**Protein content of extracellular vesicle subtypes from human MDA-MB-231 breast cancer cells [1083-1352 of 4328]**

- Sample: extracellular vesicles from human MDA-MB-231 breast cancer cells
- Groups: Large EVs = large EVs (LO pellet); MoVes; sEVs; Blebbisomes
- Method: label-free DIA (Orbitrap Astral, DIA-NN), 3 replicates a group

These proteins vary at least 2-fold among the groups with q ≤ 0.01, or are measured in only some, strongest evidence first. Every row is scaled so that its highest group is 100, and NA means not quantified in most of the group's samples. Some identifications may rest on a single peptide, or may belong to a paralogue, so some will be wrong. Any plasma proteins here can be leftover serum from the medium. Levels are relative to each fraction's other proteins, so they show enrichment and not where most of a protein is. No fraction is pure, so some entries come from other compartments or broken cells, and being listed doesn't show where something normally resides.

| Gene | Accession | Protein name | Large EVs | MoVes | sEVs | Blebbisomes |
| --- | --- | --- | --- | --- | --- | --- |
| EMC9 | Q9Y3B6 | ER membrane protein complex subunit 9 | 55 | 100 | 7 | 60 |
| UBAC2 | Q8NBM4 | Ubiquitin-associated domain-containing protein 2 | 100 | 4 | 28 | 3 |
| SLC49A4 | Q96SL1 | Solute carrier family 49 member 4 | 15 | 29 | 100 | 38 |
| SMC2 | O95347 | Structural maintenance of chromosomes protein 2 | 19 | 46 | 100 | 69 |
| BUB3 | O43684 | Mitotic checkpoint protein BUB3 | 16 | 25 | 100 | 23 |
| PSMC1 | P62191 | 26S proteasome regulatory subunit 4 | 20 | 33 | 100 | 38 |
| VRK1 | Q99986 | Serine/threonine-protein kinase VRK1 | NA | 12 | 100 | 20 |
| H1-10 | Q92522 | Histone H1.10 | 5 | 5 | 100 | 18 |
| ODR4 | Q5SWX8 | Protein odr-4 homolog | 51 | 100 | 11 | 94 |
| NADK2 | Q4G0N4 | NAD kinase 2, mitochondrial | 18 | 100 | 22 | 44 |
| CDX1 | P47902 | Homeobox protein CDX-1 | 52 | 100 | NA | 11 |
| MRPL34 | Q9BQ48 | Large ribosomal subunit protein bL34m | 8 | 100 | NA | 49 |
| JAK1 | P23458 | Tyrosine-protein kinase JAK1 | 18 | 44 | 100 | 50 |
| WDR55 | Q9H6Y2 | WD repeat-containing protein 55 | 100 | NA | 37 | 10 |
| NUCB1 | Q02818 | Nucleobindin-1 | 88 | 100 | 19 | 47 |
| CLDN7 | O95471 | Claudin-7 | 47 | 24 | 100 | 7 |
| RTN4 | Q9NQC3 | Reticulon-4 | 100 | 70 | 19 | 74 |
| BPHL | Q86WA6 | Serine hydrolase BPHL | 13 | 100 | 7 | 44 |
| NDUFS4 | O43181 | NADH dehydrogenase [ubiquinone] iron-sulfur protein 4, mitochondrial | 13 | 100 | NA | 63 |
| TTYH3 | Q9C0H2 | Protein tweety homolog 3 | 23 | 16 | 100 | 21 |
| EPRS1 | P07814 | Bifunctional glutamate/proline--tRNA ligase | 17 | 20 | 100 | 33 |
| NDC1 | Q9BTX1 | Nucleoporin NDC1 | 54 | 100 | 10 | 75 |
| MGST2 | Q99735 | Microsomal glutathione S-transferase 2 | 100 | 88 | 16 | 64 |
| EDEM1 | Q92611 | ER degradation-enhancing alpha-mannosidase-like protein 1 | 43 | 100 | 9 | 48 |
| EEF1D | P29692 | Elongation factor 1-delta | 100 | 21 | 26 | 29 |
| PTGR3 | Q8N4Q0 | Prostaglandin reductase 3 | NA | 100 | 7 | 50 |
| EIF1AD | Q8N9N8 | Probable RNA-binding protein EIF1AD | 100 | 12 | 36 | 11 |
| SECTM1 | Q8WVN6 | Secreted and transmembrane protein 1 | NA | 11 | 100 | 56 |
| MEST | Q5EB52 | Mesoderm-specific transcript homolog protein | 64 | 100 | 15 | 56 |
| GPAM | Q9HCL2 | Glycerol-3-phosphate acyltransferase 1, mitochondrial | 59 | 100 | 7 | 72 |
| POGLUT1 | Q8NBL1 | Protein O-glucosyltransferase 1 | 54 | 100 | 8 | 46 |
| LAMB2 | P55268 | Laminin subunit beta-2 | 100 | 34 | 77 | 18 |
| TIMM21 | Q9BVV7 | Mitochondrial import inner membrane translocase subunit Tim21 | 22 | 100 | NA | 59 |
| NME2 | P22392 | Nucleoside diphosphate kinase B | 100 | 67 | 19 | 76 |
| OSBPL3 | Q9H4L5 | Oxysterol-binding protein-related protein 3 | 16 | 39 | 100 | 52 |
| EFNB2 | P52799 | Ephrin-B2 | 100 | 3 | 36 | 8 |
| HMGB2 | P26583 | High mobility group protein B2 | 100 | 7 | 94 | 21 |
| DNASE2 | O00115 | Deoxyribonuclease-2-alpha | 100 | 34 | 9 | 32 |
| RPUSD3 | Q6P087 | Mitochondrial mRNA pseudouridine synthase RPUSD3 | 36 | 100 | 11 | 74 |
| EMC4 | Q5J8M3 | ER membrane protein complex subunit 4 | 83 | 100 | 4 | 87 |
| TMEM259 | Q4ZIN3 | Membralin | 57 | 100 | 9 | 30 |
| DEK | P35659 | Protein DEK | 14 | 9 | 100 | 17 |
| P4HA2 | O15460 | Prolyl 4-hydroxylase subunit alpha-2 | 47 | 100 | 19 | 36 |
| FADS1 | O60427 | Acyl-CoA (8-3)-desaturase | 75 | 100 | 18 | 91 |
| MCM7 | P33993 | DNA replication licensing factor MCM7 | 21 | 13 | 100 | 20 |
| FAM20C | Q8IXL6 | Extracellular serine/threonine protein kinase FAM20C | 100 | 13 | 36 | 7 |
| GET1 | O00258 | Guided entry of tail-anchored proteins factor 1 | 72 | 100 | 11 | 46 |
| MRPL33 | O75394 | Large ribosomal subunit protein bL33m | 14 | 100 | 9 | 71 |
| GJA1 | P17302 | Gap junction alpha-1 protein | 100 | 83 | 25 | 6 |
| TMEM51 | Q9NW97 | Transmembrane protein 51 | NA | 8 | 100 | 37 |
| VPS37D | Q86XT2 | Vacuolar protein sorting-associated protein 37D | NA | NA | 100 | 4 |
| GPAT3 | Q53EU6 | Glycerol-3-phosphate acyltransferase 3 | 40 | 100 | 16 | 89 |
| PLBD2 | Q8NHP8 | Putative phospholipase B-like 2 | 100 | 70 | 18 | 48 |
| TFRC | P02786 | Transferrin receptor protein 1 | 100 | 58 | 23 | 54 |
| MAGED2 | Q9UNF1 | Melanoma-associated antigen D2 | 20 | 87 | 100 | 79 |
| PSMC3 | P17980 | 26S proteasome regulatory subunit 6A | 20 | 34 | 100 | 39 |
| SRSF5 | Q13243 | Serine/arginine-rich splicing factor 5 | 19 | 7 | 100 | 14 |
| POLR1C | O15160 | DNA-directed RNA polymerases I and III subunit RPAC1 | 14 | 33 | 100 | 47 |
| SCAP | Q12770 | Sterol regulatory element-binding protein cleavage-activating protein | 55 | 100 | 13 | 48 |
| ELMOD2 | Q8IZ81 | ELMO domain-containing protein 2 | 97 | 94 | 16 | 100 |
| DTYMK | P23919 | Thymidylate kinase | 18 | 100 | 23 | 59 |
| HSPB1 | P04792 | Heat shock protein beta-1 | 20 | 29 | 100 | 39 |
| ICAM2 | P13598 | Intercellular adhesion molecule 2 | 38 | 100 | 15 | 42 |
| RETSAT | Q6NUM9 | All-trans-retinol 13,14-reductase | 53 | 93 | 14 | 100 |
| ESYT2 | A0FGR8 | Extended synaptotagmin-2 | 100 | 76 | 22 | 85 |
| P3H1 | Q32P28 | Prolyl 3-hydroxylase 1 | 68 | 100 | 20 | 41 |
| VARS2 | Q5ST30 | Valine--tRNA ligase, mitochondrial | 33 | 100 | 10 | 53 |
| WLS | Q5T9L3 | Protein wntless homolog | 93 | 100 | 19 | 46 |
| CD81 | P60033 | CD81 antigen | 39 | 24 | 100 | 21 |
| CRAT | P43155 | Carnitine O-acetyltransferase | 13 | 100 | 15 | 53 |
| TARDBP | Q13148 | TAR DNA-binding protein 43 | 9 | 31 | 100 | 55 |
| POLG | P54098 | DNA polymerase subunit gamma-1 | 11 | 100 | 4 | 47 |
| SMURF2 | Q9HAU4 | E3 ubiquitin-protein ligase SMURF2 | 16 | 42 | 100 | 49 |
| CDH2 | P19022 | Cadherin-2 | 100 | 7 | 16 | 6 |
| DHRS4 | Q9BTZ2 | Dehydrogenase/reductase SDR family member 4 | 34 | 100 | 11 | 43 |
| RARS2 | Q5T160 | Probable arginine--tRNA ligase, mitochondrial | 40 | 100 | 13 | 49 |
| RPA1 | P27694 | Replication protein A 70 kDa DNA-binding subunit | 32 | 17 | 100 | 22 |
| CTSD | P07339 | Cathepsin D | 79 | 62 | 25 | 100 |
| TMEM35B | Q8NCS4 | Transmembrane protein 35B | 52 | 100 | 12 | 56 |
| POMK | Q9H5K3 | Protein O-mannose kinase | 38 | 100 | 8 | 42 |
| DDX17 | Q92841 | Probable ATP-dependent RNA helicase DDX17 | 25 | 20 | 100 | 35 |
| SND1 | Q7KZF4 | Staphylococcal nuclease domain-containing protein 1 | 21 | 39 | 100 | 61 |
| GNPAT | O15228 | Dihydroxyacetone phosphate acyltransferase | 19 | 100 | NA | 33 |
| APEH | P13798 | Acylamino-acid-releasing enzyme | 100 | 62 | 20 | 65 |
| HDAC2 | Q92769 | Histone deacetylase 2 | 71 | 19 | 100 | 24 |
| TLCD4 | Q96MV1 | TLC domain-containing protein 4 | 100 | 91 | 7 | 42 |
| HNRNPU | Q00839 | Heterogeneous nuclear ribonucleoprotein U | 44 | 20 | 100 | 29 |
| TOP3A | Q13472 | DNA topoisomerase 3-alpha | 23 | 100 | 13 | 44 |
| UPF1 | Q92900 | Regulator of nonsense transcripts 1 | 23 | 59 | 100 | 83 |
| GPR89A | B7ZAQ6 | Golgi pH regulator A | 70 | 100 | 14 | 50 |
| GSDME | O60443 | Gasdermin-E | 100 | 38 | 21 | 31 |
| MTG1 | Q9BT17 | Mitochondrial ribosome-associated GTPase 1 | 59 | 100 | 17 | 39 |
| ISOC2 | Q96AB3 | Isochorismatase domain-containing protein 2 | 15 | 100 | 12 | 50 |
| RAB9A | P51151 | Ras-related protein Rab-9A | 14 | 20 | 100 | 40 |
| AOC3 | Q16853 | Amine oxidase [copper-containing] 3 | 76 | 8 | 100 | 8 |
| YWHAE | P62258 | 14-3-3 protein epsilon | 100 | 65 | 23 | 53 |
| ABHD16A | O95870 | Phosphatidylserine lipase ABHD16A | 88 | 94 | 11 | 100 |
| DDX41 | Q9UJV9 | Probable ATP-dependent RNA helicase DDX41 | 100 | 9 | 22 | 10 |
| CYP27A1 | Q02318 | Sterol 26-hydroxylase, mitochondrial | 15 | 100 | NA | 79 |
| MECR | Q9BV79 | Enoyl-[acyl-carrier-protein] reductase, mitochondrial | 27 | 100 | 7 | 45 |
| TIMP2 | P16035 | Metalloproteinase inhibitor 2 | 100 | 57 | 15 | 48 |
| DPP3 | Q9NY33 | Dipeptidyl peptidase 3 | 100 | 64 | 22 | 63 |
| USP34 | Q70CQ2 | Ubiquitin carboxyl-terminal hydrolase 34 | 100 | 23 | 22 | 14 |
| DNAJC16 | Q9Y2G8 | DnaJ homolog subfamily C member 16 | 49 | 100 | 10 | 37 |
| COX14 | Q96I36 | Cytochrome c oxidase assembly protein COX14 | 15 | 100 | NA | 78 |
| GTPBP6 | O43824 | Putative GTP-binding protein 6 | 32 | 100 | 11 | 55 |
| RPLP2 | P05387 | Large ribosomal subunit protein P2 | 65 | 51 | 15 | 100 |
| CCAR2 | Q8N163 | Cell cycle and apoptosis regulator protein 2 | 42 | 17 | 100 | 30 |
| UMAD1 | C9J7I0 | UBAP1-MVB12-associated (UMA)-domain containing protein 1 | 7 | NA | 100 | 7 |
| KHDRBS1 | Q07666 | KH domain-containing, RNA-binding, signal transduction-associated protein 1 | 27 | 14 | 100 | 39 |
| TMED7 | Q9Y3B3 | Transmembrane emp24 domain-containing protein 7 | 97 | 100 | 20 | 50 |
| UST | Q9Y2C2 | Uronyl 2-sulfotransferase | 100 | 36 | NA | 8 |
| ALDOA | P04075 | Fructose-bisphosphate aldolase A | 100 | 69 | 22 | 64 |
| RNF149 | Q8NC42 | E3 ubiquitin-protein ligase RNF149 | 21 | 33 | 100 | 70 |
| NDUFA2 | O43678 | NADH dehydrogenase [ubiquinone] 1 alpha subcomplex subunit 2 | 24 | 100 | 3 | 56 |
| SLC25A44 | Q96H78 | Solute carrier family 25 member 44 | 54 | 100 | 8 | 85 |
| AGPAT1 | Q99943 | 1-acyl-sn-glycerol-3-phosphate acyltransferase alpha | 79 | 100 | 14 | 80 |
| MRTO4 | Q9UKD2 | mRNA turnover protein 4 homolog | 47 | 14 | 100 | 32 |
| CDK11B | P21127 | Cyclin-dependent kinase 11B | 17 | 15 | 100 | 24 |
| HLA-DPB1 | P04440 | HLA class II histocompatibility antigen, DP beta 1 chain | 19 | 100 | 44 | 28 |
| NUDC | Q9Y266 | Nuclear migration protein nudC | 100 | 45 | 24 | 38 |
| PCCA | P05165 | Propionyl-CoA carboxylase alpha chain, mitochondrial | 100 | 69 | 15 | 24 |
| CBR4 | Q8N4T8 | 3-oxoacyl-[acyl-carrier-protein] reductase | NA | 100 | 9 | 53 |
| MVB12B | Q9H7P6 | Multivesicular body subunit 12B | NA | 8 | 100 | 10 |
| UBE2H | P62256 | Ubiquitin-conjugating enzyme E2 H | 100 | 16 | 23 | 24 |
| H2BK1 | A0A2R8Y619 | Histone H2B type 2-K1 | 58 | 11 | 100 | NA |
| HNRNPUL2 | Q1KMD3 | Heterogeneous nuclear ribonucleoprotein U-like protein 2 | 45 | 13 | 100 | 24 |
| APOO | Q9BUR5 | MICOS complex subunit MIC26 | 23 | 100 | NA | 86 |
| UFSP2 | Q9NUQ7 | Ufm1-specific protease 2 | 55 | 96 | 19 | 100 |
| CTSL | P07711 | Procathepsin L | 100 | 48 | 18 | 46 |
| MAN1A1 | P33908 | Mannosyl-oligosaccharide 1,2-alpha-mannosidase IA | 100 | 50 | 91 | 7 |
| CLPP | Q16740 | ATP-dependent Clp protease proteolytic subunit, mitochondrial | 28 | 100 | 13 | 70 |
| PGM2 | Q96G03 | Phosphopentomutase | 100 | 46 | 24 | 66 |
| HLA-H | P01893 | Putative HLA class I histocompatibility antigen, alpha chain H | 31 | 100 | 10 | 63 |
| PLOD2 | O00469 | Procollagen-lysine,2-oxoglutarate 5-dioxygenase 2 | 35 | 100 | 18 | 27 |
| MTX1 | Q13505 | Metaxin-1 | 100 | 28 | 13 | 76 |
| DGLUCY | Q7Z3D6 | D-glutamate cyclase, mitochondrial | 100 | 54 | 8 | 22 |
| LARS2 | Q15031 | Leucine--tRNA ligase, mitochondrial | 29 | 100 | 16 | 52 |
| POFUT2 | Q9Y2G5 | GDP-fucose protein O-fucosyltransferase 2 | 49 | 100 | 17 | 39 |
| GSN | P06396 | Gelsolin | 100 | 21 | 36 | 27 |
| TUBB4B | P68371 | Tubulin beta-4B chain | 18 | 41 | 100 | 36 |
| GPRC5A | Q8NFJ5 | Retinoic acid-induced protein 3 | 18 | 37 | 100 | 22 |
| CLDN12 | P56749 | Claudin-12 | 10 | 9 | 100 | 27 |
| BMPR1A | P36894 | Bone morphogenetic protein receptor type-1A | 18 | 31 | 100 | 48 |
| TM9SF4 | Q92544 | Transmembrane 9 superfamily member 4 | 52 | 100 | 24 | 39 |
| PIGW | Q7Z7B1 | Glucosaminyl-phosphatidylinositol-acyltransferase PIGW | 52 | 100 | 9 | 63 |
| PNP | P00491 | Purine nucleoside phosphorylase | 100 | 75 | 19 | 54 |
| PCK2 | Q16822 | Phosphoenolpyruvate carboxykinase [GTP], mitochondrial | 20 | 100 | 49 | 34 |
| TST | Q16762 | Thiosulfate sulfurtransferase | 18 | 100 | 30 | 49 |
| EHD1 | Q9H4M9 | EH domain-containing protein 1 | 43 | 29 | 100 | 25 |
| CYSTM1 | Q9H1C7 | Cysteine-rich and transmembrane domain-containing protein 1 | 41 | 18 | 100 | 47 |
| UEVLD | Q8IX04 | Ubiquitin-conjugating enzyme E2 variant 3 | 59 | 18 | 100 | 21 |
| LEMD3 | Q9Y2U8 | Inner nuclear membrane protein Man1 | 84 | 100 | 14 | 61 |
| NUCKS1 | Q9H1E3 | Nuclear ubiquitous casein and cyclin-dependent kinase substrate 1 | NA | NA | 100 | 2 |
| ARSB | P15848 | Arylsulfatase B | 100 | 62 | 13 | 32 |
| FLNB | O75369 | Filamin-B | 100 | 80 | 26 | 84 |
| HNRNPL | P14866 | Heterogeneous nuclear ribonucleoprotein L | 28 | 21 | 100 | 56 |
| POP1 | Q99575 | Ribonucleases P/MRP protein subunit POP1 | 19 | 7 | 100 | 38 |
| HEG1 | Q9ULI3 | Protein HEG homolog 1 | 22 | 19 | 100 | 17 |
| ALDH9A1 | P49189 | 4-trimethylaminobutyraldehyde dehydrogenase | 26 | 100 | 44 | 51 |
| NPRL3 | Q12980 | GATOR1 complex protein NPRL3 | NA | 100 | 10 | 58 |
| FRRS1 | Q6ZNA5 | Ferric-chelate reductase 1 | 100 | 75 | 11 | 20 |
| C1GALT1 | Q9NS00 | Glycoprotein-N-acetylgalactosamine 3-beta-galactosyltransferase 1 | 57 | 100 | 20 | 26 |
| NHSL3 | Q9P206 | NHS-like protein 3 | 100 | 7 | 18 | 6 |
| NDUFB5 | O43674 | NADH dehydrogenase [ubiquinone] 1 beta subcomplex subunit 5, mitochondrial | 23 | 100 | NA | 94 |
| HLA-DPA1 | P20036 | HLA class II histocompatibility antigen, DP alpha 1 chain | 16 | 100 | 49 | 19 |
| ATF6B | Q99941 | Cyclic AMP-dependent transcription factor ATF-6 beta | 43 | 100 | 11 | 40 |
| LY75 | O60449 | Lymphocyte antigen 75 | 100 | 29 | 16 | 4 |
| GSTA5 | Q7RTV2 | Glutathione S-transferase A5 | 59 | 8 | 100 | NA |
| TPST2 | O60704 | Protein-tyrosine sulfotransferase 2 | 51 | 100 | 10 | 21 |
| CNIH4 | Q9P003 | Protein cornichon homolog 4 | 63 | 100 | 11 | 63 |
| PPT1 | P50897 | Palmitoyl-protein thioesterase 1 | 43 | 56 | 15 | 100 |
| PTRH1 | Q86Y79 | Peptidyl-tRNA hydrolase | NA | 100 | 13 | 89 |
| GOLGA7B | Q2TAP0 | Golgin subfamily A member 7B | NA | NA | 10 | 100 |
| RTF1 | Q92541 | RNA polymerase-associated protein RTF1 homolog | 39 | 13 | 100 | 19 |
| ARRDC3 | Q96B67 | Arrestin domain-containing protein 3 | 10 | 24 | 100 | 41 |
| ACSL4 | O60488 | Long-chain-fatty-acid--CoA ligase 4 | 25 | 100 | 72 | 92 |
| MRE11 | P49959 | Double-strand break repair protein MRE11 | 37 | 14 | 100 | 29 |
| DDX21 | Q9NR30 | Nucleolar RNA helicase 2 | 56 | 18 | 100 | 48 |
| APRT | P07741 | Adenine phosphoribosyltransferase | 23 | 35 | 100 | 43 |
| RNF213 | Q63HN8 | E3 ubiquitin-protein ligase RNF213 | 17 | 27 | 100 | 35 |
| CDCA3 | Q99618 | Cell division cycle-associated protein 3 | NA | 8 | 100 | 21 |
| TAX1BP1 | Q86VP1 | Tax1-binding protein 1 | 22 | 55 | 31 | 100 |
| SGPP1 | Q9BX95 | Sphingosine-1-phosphate phosphatase 1 | 71 | 100 | 15 | 96 |
| RCC1 | P18754 | Regulator of chromosome condensation | 10 | 11 | 100 | 25 |
| SIRT3 | Q9NTG7 | NAD-dependent protein deacetylase sirtuin-3, mitochondrial | 22 | 100 | 12 | 53 |
| DHTKD1 | Q96HY7 | 2-oxoadipate dehydrogenase complex component E1 | NA | 100 | 8 | 40 |
| GLOD4 | Q9HC38 | Glyoxalase domain-containing protein 4 | 100 | 64 | 23 | 60 |
| MRPS26 | Q9BYN8 | Small ribosomal subunit protein mS26 | 13 | 100 | 2 | 53 |
| PSMA4 | P25789 | Proteasome subunit alpha type-4 | 100 | 66 | 25 | 81 |
| TRMU | O75648 | Mitochondrial tRNA-specific 2-thiouridylase 1 | 31 | 100 | 12 | 39 |
| BRI3 | O95415 | Membrane protein BRI3 | 11 | 23 | 100 | 38 |
| TTC13 | Q8NBP0 | Tetratricopeptide repeat protein 13 | 60 | 100 | 19 | 62 |
| TM9SF1 | O15321 | Transmembrane 9 superfamily member 1 | 37 | 100 | 23 | 35 |
| PROS1 | P07225 | Vitamin K-dependent protein S | 100 | 9 | 17 | 18 |
| RTCB | Q9Y3I0 | RNA-splicing ligase RtcB homolog | 25 | 21 | 100 | 31 |
| SLC25A19 | Q9HC21 | Mitochondrial thiamine pyrophosphate carrier | 46 | 100 | 3 | 86 |
| QSOX1 | O00391 | Sulfhydryl oxidase 1 | 44 | 41 | 100 | 21 |
| PDIA5 | Q14554 | Protein disulfide-isomerase A5 | 75 | 100 | 15 | 56 |
| RRP9 | O43818 | U3 small nucleolar RNA-interacting protein 2 | 32 | 14 | 100 | 19 |
| MMAB | Q96EY8 | Corrinoid adenosyltransferase MMAB | 29 | 100 | 6 | 49 |
| TNFRSF21 | O75509 | Tumor necrosis factor receptor superfamily member 21 | 18 | 35 | 100 | 70 |
| NDUFB2 | O95178 | NADH dehydrogenase [ubiquinone] 1 beta subcomplex subunit 2, mitochondrial | 20 | 100 | NA | 64 |
| C6orf120 | Q7Z4R8 | UPF0669 protein C6orf120 | 87 | 100 | 11 | 89 |
| VAMP7 | P51809 | Vesicle-associated membrane protein 7 | 22 | 20 | 100 | 31 |
| GATC | O43716 | Glutamyl-tRNA(Gln) amidotransferase subunit C, mitochondrial | 19 | 100 | 5 | 39 |
| DGAT1 | O75907 | Diacylglycerol O-acyltransferase 1 | 100 | 75 | 5 | 38 |
| EFHD1 | Q9BUP0 | EF-hand domain-containing protein D1 | 100 | 41 | 11 | 53 |
| NDFIP1 | Q9BT67 | NEDD4 family-interacting protein 1 | 24 | 42 | 100 | 73 |
| RHOD | O00212 | Rho-related GTP-binding protein RhoD | 100 | 6 | 16 | 7 |
| RAN | P62826 | GTP-binding nuclear protein Ran | 25 | 22 | 100 | 23 |
| SLC35E4 | Q6ICL7 | Solute carrier family 35 member E4 | 100 | 72 | NA | 10 |
| FLAD1 | Q8NFF5 | FAD synthase | 29 | 100 | 18 | 44 |
| PARK7 | Q99497 | Parkinson disease protein 7 | 89 | 100 | 24 | 76 |
| SUSD3 | Q96L08 | Sushi domain-containing protein 3 | 13 | 9 | 100 | 9 |
| NOTCH2 | Q04721 | Neurogenic locus notch homolog protein 2 | 22 | 30 | 100 | 54 |
| ROR1 | Q01973 | Inactive tyrosine-protein kinase transmembrane receptor ROR1 | 23 | 32 | 100 | 29 |
| DDX5 | P17844 | Probable ATP-dependent RNA helicase DDX5 | 24 | 22 | 100 | 39 |
| EMG1 | Q92979 | Ribosomal RNA small subunit methyltransferase NEP1 | 29 | 13 | 100 | 31 |
| PDCL3 | Q9H2J4 | Phosducin-like protein 3 | 100 | 23 | 21 | 25 |
| MCM4 | P33991 | DNA replication licensing factor MCM4 | 38 | 19 | 100 | 26 |
| OSTF1 | Q92882 | Osteoclast-stimulating factor 1 | 100 | 41 | 33 | 23 |
| RPL27 | P61353 | Large ribosomal subunit protein eL27 | 81 | 22 | 65 | 100 |
| HSP90AA4P | Q58FG1 | Putative heat shock protein HSP 90-alpha A4 | 100 | 16 | 15 | 21 |
| ZRANB2 | O95218 | Zinc finger Ran-binding domain-containing protein 2 | 56 | NA | 100 | 8 |
| TKT | P29401 | Transketolase | 100 | 40 | 23 | 35 |
| LRRC8C | Q8TDW0 | Volume-regulated anion channel subunit LRRC8C | 75 | 100 | 22 | 43 |
| TMOD3 | Q9NYL9 | Tropomodulin-3 | 100 | 74 | 20 | 62 |
| RCC1L | Q96I51 | RCC1-like G exchanging factor-like protein | 22 | 100 | 19 | 47 |
| SLC30A5 | Q8TAD4 | Proton-coupled zinc antiporter SLC30A5 | 56 | 100 | 15 | 35 |
| ALG13 | Q9NP73 | UDP-N-acetylglucosamine transferase subunit ALG13 | 30 | 100 | 10 | 59 |
| STX7 | O15400 | Syntaxin-7 | 54 | 24 | 100 | 36 |
| SERINC5 | Q86VE9 | Serine incorporator 5 | 21 | 13 | 100 | 12 |
| RCC2 | Q9P258 | Protein RCC2 | 44 | 21 | 100 | 28 |
| ALDH5A1 | P51649 | Succinate-semialdehyde dehydrogenase, mitochondrial | 14 | 100 | 10 | 46 |
| HMGB3 | O15347 | High mobility group protein B3 | 100 | 18 | 59 | 18 |
| AHDC1 | Q5TGY3 | Transcription factor Gibbin | 100 | 7 | 23 | 10 |
| GCN1 | Q92616 | Stalled ribosome sensor GCN1 | 27 | 58 | 100 | 87 |
| SLC4A1AP | Q9BWU0 | Kanadaptin | 100 | 13 | 36 | 21 |
| KHSRP | Q92945 | Far upstream element-binding protein 2 | 30 | 21 | 100 | 36 |
| YWHAZ | P63104 | 14-3-3 protein zeta/delta | 100 | 65 | 27 | 60 |
| DGUOK | Q16854 | Deoxyguanosine kinase, mitochondrial | 34 | 100 | 10 | 43 |
| ME1 | P48163 | NADP-dependent malic enzyme | 100 | 53 | 18 | 58 |
| PGP | A6NDG6 | Glycerol-3-phosphate phosphatase | 94 | 100 | 19 | 72 |
| EIF1AY | O14602 | Eukaryotic translation initiation factor 1A, Y-chromosomal | 100 | 21 | 18 | 30 |
| TPT1 | P13693 | Translationally-controlled tumor protein | 46 | 70 | 21 | 100 |
| SIRT6 | Q8N6T7 | NAD-dependent protein deacylase sirtuin-6 | 100 | 19 | 58 | 8 |
| VCL | P18206 | Vinculin | 100 | 63 | 26 | 52 |
| ARIH1 | Q9Y4X5 | E3 ubiquitin-protein ligase ARIH1 | 100 | 20 | 20 | 26 |
| H1-0 | P07305 | Histone H1.0 | 7 | 5 | 100 | 3 |
| LMNB2 | Q03252 | Lamin-B2 | 82 | 36 | 21 | 100 |
| ATP1B3 | P54709 | Sodium/potassium-transporting ATPase subunit beta-3 | 100 | 91 | 25 | 48 |
| EFTUD2 | Q15029 | 116 kDa U5 small nuclear ribonucleoprotein component | 100 | 24 | 82 | 50 |
| AUH | Q13825 | Methylglutaconyl-CoA hydratase, mitochondrial | 41 | 100 | 13 | 43 |
| PEPD | P12955 | Xaa-Pro dipeptidase | 100 | 57 | 18 | 53 |
| PPOX | P50336 | Protoporphyrinogen oxidase | 25 | 100 | 7 | 43 |
| IQGAP3 | Q86VI3 | Ras GTPase-activating-like protein IQGAP3 | 26 | 100 | 62 | 98 |
| SRSF3 | P84103 | Serine/arginine-rich splicing factor 3 | 21 | 9 | 100 | 31 |
| GALNT6 | Q8NCL4 | Polypeptide N-acetylgalactosaminyltransferase 6 | 71 | 100 | 17 | 38 |
| FNBP4 | Q8N3X1 | Formin-binding protein 4 | 100 | NA | 27 | 9 |
| STX6 | O43752 | Syntaxin-6 | 35 | 22 | 100 | 45 |
| PDGFC | Q9NRA1 | Platelet-derived growth factor C | 42 | 24 | 100 | 13 |
| GPI | P06744 | Glucose-6-phosphate isomerase | 100 | 75 | 25 | 67 |
| DDX46 | Q7L014 | Probable ATP-dependent RNA helicase DDX46 | 34 | 16 | 100 | 33 |
| GLIPR1 | P48060 | Glioma pathogenesis-related protein 1 | 38 | 100 | 14 | 41 |
| MINPP1 | Q9UNW1 | Multiple inositol polyphosphate phosphatase 1 | 45 | 100 | 16 | 51 |
| YIPF4 | Q9BSR8 | Protein YIPF4 | 80 | 15 | 100 | 55 |
| NRF1 | Q16656 | Nuclear respiratory factor 1 | 57 | 12 | 100 | 34 |
| ALDH1L1 | O75891 | Cytosolic 10-formyltetrahydrofolate dehydrogenase | NA | 20 | 100 | 10 |
| F13A1 | P00488 | Coagulation factor XIII A chain | 37 | 21 | 100 | 10 |